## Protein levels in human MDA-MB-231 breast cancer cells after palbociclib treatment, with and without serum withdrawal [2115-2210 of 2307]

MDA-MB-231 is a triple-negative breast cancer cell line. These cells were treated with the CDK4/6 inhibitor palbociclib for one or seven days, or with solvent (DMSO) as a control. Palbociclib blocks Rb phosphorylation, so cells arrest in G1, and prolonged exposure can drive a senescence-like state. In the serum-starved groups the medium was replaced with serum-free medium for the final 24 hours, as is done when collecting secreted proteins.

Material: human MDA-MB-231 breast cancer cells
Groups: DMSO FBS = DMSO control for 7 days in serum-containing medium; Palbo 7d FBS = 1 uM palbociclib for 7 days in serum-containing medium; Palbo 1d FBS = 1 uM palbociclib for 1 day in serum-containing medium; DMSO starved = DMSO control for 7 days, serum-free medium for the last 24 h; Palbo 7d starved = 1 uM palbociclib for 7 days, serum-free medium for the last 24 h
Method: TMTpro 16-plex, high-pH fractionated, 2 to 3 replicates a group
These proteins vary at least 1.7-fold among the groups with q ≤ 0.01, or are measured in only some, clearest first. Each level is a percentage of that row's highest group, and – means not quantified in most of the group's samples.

SLC7A5 Large neutral amino acids transporter small subunit 1	DMSO FBS = 52, Palbo 7d FBS = 99, Palbo 1d FBS = 54, DMSO starved = 56, Palbo 7d starved = 100
CXorf38 Uncharacterized protein CXorf38	DMSO FBS = 80, Palbo 7d FBS = 57, Palbo 1d FBS = 100, DMSO starved = 82, Palbo 7d starved = 59
NUDT21 Cleavage and polyadenylation specificity factor subunit 5	DMSO FBS = 100, Palbo 7d FBS = 50, Palbo 1d FBS = 85, DMSO starved = 91, Palbo 7d starved = 57
SENP6 Sentrin-specific protease 6	DMSO FBS = 100, Palbo 7d FBS = 56, Palbo 1d FBS = 82, DMSO starved = 86, Palbo 7d starved = 60
C6orf132 Uncharacterized protein C6orf132	DMSO FBS = 42, Palbo 7d FBS = 100, Palbo 1d FBS = 40, DMSO starved = 51, Palbo 7d starved = 89
HNRNPK Heterogeneous nuclear ribonucleoprotein K	DMSO FBS = 100, Palbo 7d FBS = 51, Palbo 1d FBS = 95, DMSO starved = 90, Palbo 7d starved = 58
RAB3D Ras-related protein Rab-3D	DMSO FBS = 49, Palbo 7d FBS = 100, Palbo 1d FBS = 49, DMSO starved = 56, Palbo 7d starved = 70
TGS1 Trimethylguanosine synthase	DMSO FBS = 100, Palbo 7d FBS = 55, Palbo 1d FBS = 86, DMSO starved = 88, Palbo 7d starved = 58
CD55 Complement decay-accelerating factor	DMSO FBS = 51, Palbo 7d FBS = 100, Palbo 1d FBS = 53, DMSO starved = 57, Palbo 7d starved = 99
LGALS1 Galectin-1	DMSO FBS = 54, Palbo 7d FBS = 93, Palbo 1d FBS = 56, DMSO starved = 60, Palbo 7d starved = 100
ZNF532 Zinc finger protein 532	DMSO FBS = 94, Palbo 7d FBS = 54, Palbo 1d FBS = 90, DMSO starved = 100, Palbo 7d starved = 63
FBXL2 F-box/LRR-repeat protein 2	DMSO FBS = 58, Palbo 7d FBS = 100, Palbo 1d FBS = 59, DMSO starved = 54, Palbo 7d starved = 88
KCNAB2 Voltage-gated potassium channel subunit beta-2	DMSO FBS = 57, Palbo 7d FBS = 93, Palbo 1d FBS = 60, DMSO starved = 71, Palbo 7d starved = 100
GRAMD2B GRAM domain-containing protein 2B	DMSO FBS = 54, Palbo 7d FBS = 100, Palbo 1d FBS = 56, DMSO starved = 60, Palbo 7d starved = 93
PGRMC2 Membrane-associated progesterone receptor component 2	DMSO FBS = 55, Palbo 7d FBS = 99, Palbo 1d FBS = 59, DMSO starved = 54, Palbo 7d starved = 100
SLC25A22 Mitochondrial glutamate carrier 1	DMSO FBS = 57, Palbo 7d FBS = 100, Palbo 1d FBS = 63, DMSO starved = 54, Palbo 7d starved = 100
TUBA1A Tubulin alpha-1A chain	DMSO FBS = 37, Palbo 7d FBS = 100, Palbo 1d FBS = 35, DMSO starved = 48, Palbo 7d starved = 97
NHERF1 Na(+)/H(+) exchange regulatory cofactor NHE-RF1	DMSO FBS = 57, Palbo 7d FBS = 78, Palbo 1d FBS = 53, DMSO starved = 79, Palbo 7d starved = 100
RPS7 Small ribosomal subunit protein eS7	DMSO FBS = 100, Palbo 7d FBS = 51, Palbo 1d FBS = 92, DMSO starved = 77, Palbo 7d starved = 53
FERRY3 Ferry endosomal RAB5 effector complex subunit 3	DMSO FBS = 56, Palbo 7d FBS = 93, Palbo 1d FBS = 65, DMSO starved = 64, Palbo 7d starved = 100
ARL6IP4 ADP-ribosylation factor-like protein 6-interacting protein 4	DMSO FBS = 96, Palbo 7d FBS = 57, Palbo 1d FBS = 90, DMSO starved = 100, Palbo 7d starved = 63
CDH11 Cadherin-11	DMSO FBS = 52, Palbo 7d FBS = 100, Palbo 1d FBS = 50, DMSO starved = 55, Palbo 7d starved = 81
EFEMP1 EGF-containing fibulin-like extracellular matrix protein 1	DMSO FBS = 60, Palbo 7d FBS = 100, Palbo 1d FBS = 62, DMSO starved = 57, Palbo 7d starved = 91
GLI3 Transcriptional activator GLI3	DMSO FBS = 93, Palbo 7d FBS = 43, Palbo 1d FBS = 60, DMSO starved = 100, Palbo 7d starved = 52
SLC41A1 Solute carrier family 41 member 1	DMSO FBS = 49, Palbo 7d FBS = 75, Palbo 1d FBS = 25, DMSO starved = 31, Palbo 7d starved = 100
KIRREL1 Kin of IRRE-like protein 1	DMSO FBS = 64, Palbo 7d FBS = 100, Palbo 1d FBS = 57, DMSO starved = 73, Palbo 7d starved = 80
RECK Reversion-inducing cysteine-rich protein with Kazal motifs	DMSO FBS = 63, Palbo 7d FBS = 100, Palbo 1d FBS = 54, DMSO starved = 59, Palbo 7d starved = 87
NDUFB4 NADH dehydrogenase [ubiquinone] 1 beta subcomplex subunit 4	DMSO FBS = 59, Palbo 7d FBS = 93, Palbo 1d FBS = 57, DMSO starved = 59, Palbo 7d starved = 100
SERBP1 SERPINE1 mRNA-binding protein 1	DMSO FBS = 100, Palbo 7d FBS = 53, Palbo 1d FBS = 97, DMSO starved = 84, Palbo 7d starved = 56
Mgu Uroporphyrinogen-III synthase	DMSO FBS = 60, Palbo 7d FBS = 96, Palbo 1d FBS = 72, DMSO starved = 57, Palbo 7d starved = 100
TRA2B Transformer-2 protein homolog beta	DMSO FBS = 100, Palbo 7d FBS = 46, Palbo 1d FBS = 85, DMSO starved = 88, Palbo 7d starved = 47
DENND3 DENN domain-containing protein 3	DMSO FBS = 53, Palbo 7d FBS = 96, Palbo 1d FBS = 55, DMSO starved = 66, Palbo 7d starved = 100
PSMD2 26S proteasome non-ATPase regulatory subunit 2	DMSO FBS = 92, Palbo 7d FBS = 58, Palbo 1d FBS = 100, DMSO starved = 75, Palbo 7d starved = 58
XRCC5 X-ray repair cross-complementing protein 5	DMSO FBS = 100, Palbo 7d FBS = 52, Palbo 1d FBS = 97, DMSO starved = 91, Palbo 7d starved = 56
SETMAR Histone-lysine N-methyltransferase SETMAR	DMSO FBS = 98, Palbo 7d FBS = 59, Palbo 1d FBS = 96, DMSO starved = 100, Palbo 7d starved = 57
ZNF593 Zinc finger protein 593	DMSO FBS = 98, Palbo 7d FBS = 59, Palbo 1d FBS = 100, DMSO starved = 83, Palbo 7d starved = 58
SCAMP4 Secretory carrier-associated membrane protein 4	DMSO FBS = 53, Palbo 7d FBS = 100, Palbo 1d FBS = 50, DMSO starved = 54, Palbo 7d starved = 96
APOBEC3D DNA dC->dU-editing enzyme APOBEC-3D	DMSO FBS = 51, Palbo 7d FBS = 67, Palbo 1d FBS = 76, DMSO starved = 100, Palbo 7d starved = 76
NOP16 Nucleolar protein 16	DMSO FBS = 94, Palbo 7d FBS = 55, Palbo 1d FBS = 100, DMSO starved = 83, Palbo 7d starved = 59
MICA MHC class I polypeptide-related sequence A	DMSO FBS = 63, Palbo 7d FBS = 100, Palbo 1d FBS = 48, DMSO starved = 60, Palbo 7d starved = 57
ENAM Enamelin	DMSO FBS = 62, Palbo 7d FBS = 100, Palbo 1d FBS = 76, DMSO starved = 58, Palbo 7d starved = 81
NARF Nuclear prelamin A recognition factor	DMSO FBS = 91, Palbo 7d FBS = 67, Palbo 1d FBS = 68, DMSO starved = 100, Palbo 7d starved = 56
KDELR3 ER lumen protein-retaining receptor 3	DMSO FBS = 54, Palbo 7d FBS = 100, Palbo 1d FBS = 56, DMSO starved = 58, Palbo 7d starved = 96
BMI1 Polycomb complex protein BMI-1	DMSO FBS = 99, Palbo 7d FBS = 54, Palbo 1d FBS = 87, DMSO starved = 100, Palbo 7d starved = 51
NKAP NF-kappa-B-activating protein	DMSO FBS = 83, Palbo 7d FBS = 48, Palbo 1d FBS = 87, DMSO starved = 100, Palbo 7d starved = 64
AKAP12 A-kinase anchor protein 12	DMSO FBS = 100, Palbo 7d FBS = 79, Palbo 1d FBS = 73, DMSO starved = 81, Palbo 7d starved = 57
IRF2 Interferon regulatory factor 2	DMSO FBS = 95, Palbo 7d FBS = 56, Palbo 1d FBS = 89, DMSO starved = 100, Palbo 7d starved = 62
TMUB2 Transmembrane and ubiquitin-like domain-containing protein 2	DMSO FBS = 87, Palbo 7d FBS = 73, Palbo 1d FBS = 90, DMSO starved = 100, Palbo 7d starved = 57
PPRC1 Peroxisome proliferator-activated receptor gamma coactivator-related protein 1	DMSO FBS = 100, Palbo 7d FBS = 46, Palbo 1d FBS = 77, DMSO starved = 86, Palbo 7d starved = 54
DPF3 Zinc finger protein DPF3	DMSO FBS = 87, Palbo 7d FBS = 59, Palbo 1d FBS = 100, DMSO starved = 97, Palbo 7d starved = 56
IGF2BP3 Insulin-like growth factor 2 mRNA-binding protein 3	DMSO FBS = 53, Palbo 7d FBS = 87, Palbo 1d FBS = 61, DMSO starved = 60, Palbo 7d starved = 100
RPS13 Small ribosomal subunit protein uS15	DMSO FBS = 98, Palbo 7d FBS = 55, Palbo 1d FBS = 100, DMSO starved = 79, Palbo 7d starved = 60
DLST Dihydrolipoyllysine-residue succinyltransferase component of 2-oxoglutarate dehydrogenase complex, mitochondrial	DMSO FBS = 60, Palbo 7d FBS = 95, Palbo 1d FBS = 55, DMSO starved = 60, Palbo 7d starved = 100
DRAP1 Dr1-associated corepressor	DMSO FBS = 100, Palbo 7d FBS = 58, Palbo 1d FBS = 95, DMSO starved = 93, Palbo 7d starved = 63
GLCCI1 Glucocorticoid-induced transcript 1 protein	DMSO FBS = 48, Palbo 7d FBS = 89, Palbo 1d FBS = 47, DMSO starved = 58, Palbo 7d starved = 100
SAFB2 Scaffold attachment factor B2	DMSO FBS = 100, Palbo 7d FBS = 56, Palbo 1d FBS = 96, DMSO starved = 95, Palbo 7d starved = 60
C4orf33 UPF0462 protein C4orf33	DMSO FBS = 57, Palbo 7d FBS = 84, Palbo 1d FBS = 62, DMSO starved = 65, Palbo 7d starved = 100
CLU Clusterin	DMSO FBS = 44, Palbo 7d FBS = 89, Palbo 1d FBS = 44, DMSO starved = 60, Palbo 7d starved = 100
CPSF6 Cleavage and polyadenylation specificity factor subunit 6	DMSO FBS = 100, Palbo 7d FBS = 58, Palbo 1d FBS = 95, DMSO starved = 96, Palbo 7d starved = 65
PHTF2 Protein PHTF2	DMSO FBS = 63, Palbo 7d FBS = 97, Palbo 1d FBS = 58, DMSO starved = 66, Palbo 7d starved = 100
NACA Nascent polypeptide-associated complex subunit alpha	DMSO FBS = 97, Palbo 7d FBS = 52, Palbo 1d FBS = 100, DMSO starved = 82, Palbo 7d starved = 58
CCDC106 Coiled-coil domain-containing protein 106	DMSO FBS = 85, Palbo 7d FBS = 54, Palbo 1d FBS = 88, DMSO starved = 100, Palbo 7d starved = 59
TYRO3 Tyrosine-protein kinase receptor TYRO3	DMSO FBS = 55, Palbo 7d FBS = 100, Palbo 1d FBS = 44, DMSO starved = 62, Palbo 7d starved = 71
SURF2 Surfeit locus protein 2	DMSO FBS = 100, Palbo 7d FBS = 55, Palbo 1d FBS = 97, DMSO starved = 100, Palbo 7d starved = 58
ZNF284 Zinc finger protein 284	DMSO FBS = 100, Palbo 7d FBS = 58, Palbo 1d FBS = 79, DMSO starved = 87, Palbo 7d starved = 56
ETV6 Transcription factor ETV6	DMSO FBS = 75, Palbo 7d FBS = 55, Palbo 1d FBS = 72, DMSO starved = 100, Palbo 7d starved = 58
RPL34 Large ribosomal subunit protein eL34	DMSO FBS = 100, Palbo 7d FBS = 57, Palbo 1d FBS = 96, DMSO starved = 75, Palbo 7d starved = 62
SERPINB2 Plasminogen activator inhibitor 2	DMSO FBS = 57, Palbo 7d FBS = 68, Palbo 1d FBS = 64, DMSO starved = 54, Palbo 7d starved = 100
RPS25 Small ribosomal subunit protein eS25	DMSO FBS = 93, Palbo 7d FBS = 54, Palbo 1d FBS = 100, DMSO starved = 82, Palbo 7d starved = 61
PATJ InaD-like protein	DMSO FBS = 100, Palbo 7d FBS = 60, Palbo 1d FBS = 88, DMSO starved = 96, Palbo 7d starved = 57
BCL7B B-cell CLL/lymphoma 7 protein family member B	DMSO FBS = 100, Palbo 7d FBS = 55, Palbo 1d FBS = 74, DMSO starved = 86, Palbo 7d starved = 54
WASF3 Actin-binding protein WASF3	DMSO FBS = 57, Palbo 7d FBS = 94, Palbo 1d FBS = 56, DMSO starved = 55, Palbo 7d starved = 100
PLPP3 Phospholipid phosphatase 3	DMSO FBS = 51, Palbo 7d FBS = 100, Palbo 1d FBS = 53, DMSO starved = 63, Palbo 7d starved = 82
TIMM17A Mitochondrial import inner membrane translocase subunit Tim17-A	DMSO FBS = 94, Palbo 7d FBS = 69, Palbo 1d FBS = 100, DMSO starved = 77, Palbo 7d starved = 58
SLC16A3 Monocarboxylate transporter 4	DMSO FBS = 54, Palbo 7d FBS = 100, Palbo 1d FBS = 55, DMSO starved = 52, Palbo 7d starved = 91
RPL24 Large ribosomal subunit protein eL24	DMSO FBS = 95, Palbo 7d FBS = 56, Palbo 1d FBS = 100, DMSO starved = 76, Palbo 7d starved = 62
NSMCE2 E3 SUMO-protein ligase NSE2	DMSO FBS = 88, Palbo 7d FBS = 53, Palbo 1d FBS = 75, DMSO starved = 100, Palbo 7d starved = 54
C19orf47 Uncharacterized protein C19orf47	DMSO FBS = 100, Palbo 7d FBS = 59, Palbo 1d FBS = 72, DMSO starved = 84, Palbo 7d starved = 57
TAF1C TATA box-binding protein-associated factor RNA polymerase I subunit C	DMSO FBS = 99, Palbo 7d FBS = 62, Palbo 1d FBS = 100, DMSO starved = 92, Palbo 7d starved = 58
SELENOK Selenoprotein K	DMSO FBS = 100, Palbo 7d FBS = 68, Palbo 1d FBS = 97, DMSO starved = 66, Palbo 7d starved = 55
MIEF1 Mitochondrial ribosome and complex I assembly factor AltMIEF1	DMSO FBS = 100, Palbo 7d FBS = 60, Palbo 1d FBS = 90, DMSO starved = 83, Palbo 7d starved = 54
CSTF2 Cleavage stimulation factor subunit 2	DMSO FBS = 100, Palbo 7d FBS = 58, Palbo 1d FBS = 93, DMSO starved = 90, Palbo 7d starved = 57
MYO5B Unconventional myosin-Vb	DMSO FBS = 100, Palbo 7d FBS = 62, Palbo 1d FBS = 96, DMSO starved = 92, Palbo 7d starved = 53
APOL3 Apolipoprotein L3	DMSO FBS = 56, Palbo 7d FBS = 92, Palbo 1d FBS = 71, DMSO starved = 84, Palbo 7d starved = 100
RPS12 Small ribosomal subunit protein eS12	DMSO FBS = 98, Palbo 7d FBS = 56, Palbo 1d FBS = 100, DMSO starved = 81, Palbo 7d starved = 63
ERO1A ERO1-like protein alpha	DMSO FBS = 54, Palbo 7d FBS = 100, Palbo 1d FBS = 53, DMSO starved = 55, Palbo 7d starved = 97
AP2M1 AP-2 complex subunit mu	DMSO FBS = 56, Palbo 7d FBS = 100, Palbo 1d FBS = 57, DMSO starved = 59, Palbo 7d starved = 96
MGRN1 E3 ubiquitin-protein ligase MGRN1	DMSO FBS = 54, Palbo 7d FBS = 100, Palbo 1d FBS = 65, DMSO starved = 64, Palbo 7d starved = 72
CSRP1 Cysteine and glycine-rich protein 1	DMSO FBS = 52, Palbo 7d FBS = 99, Palbo 1d FBS = 58, DMSO starved = 51, Palbo 7d starved = 100
AMACR Alpha-methylacyl-CoA racemase	DMSO FBS = 54, Palbo 7d FBS = 88, Palbo 1d FBS = 63, DMSO starved = 62, Palbo 7d starved = 100
ZNF433 Zinc finger protein 433	DMSO FBS = 100, Palbo 7d FBS = 54, Palbo 1d FBS = 95, DMSO starved = 97, Palbo 7d starved = 62
CBLB E3 ubiquitin-protein ligase CBL-B	DMSO FBS = 54, Palbo 7d FBS = 97, Palbo 1d FBS = 62, DMSO starved = 62, Palbo 7d starved = 100
STX6 Syntaxin-6	DMSO FBS = 56, Palbo 7d FBS = 100, Palbo 1d FBS = 66, DMSO starved = 62, Palbo 7d starved = 96
CYP4V2 Cytochrome P450 4V2	DMSO FBS = 57, Palbo 7d FBS = 94, Palbo 1d FBS = 56, DMSO starved = 62, Palbo 7d starved = 100
PABIR2 PABIR family member 2	DMSO FBS = 100, Palbo 7d FBS = 57, Palbo 1d FBS = 82, DMSO starved = 98, Palbo 7d starved = 67
SH2D3A SH2 domain-containing protein 3A	DMSO FBS = 57, Palbo 7d FBS = 100, Palbo 1d FBS = 73, DMSO starved = 58, Palbo 7d starved = 99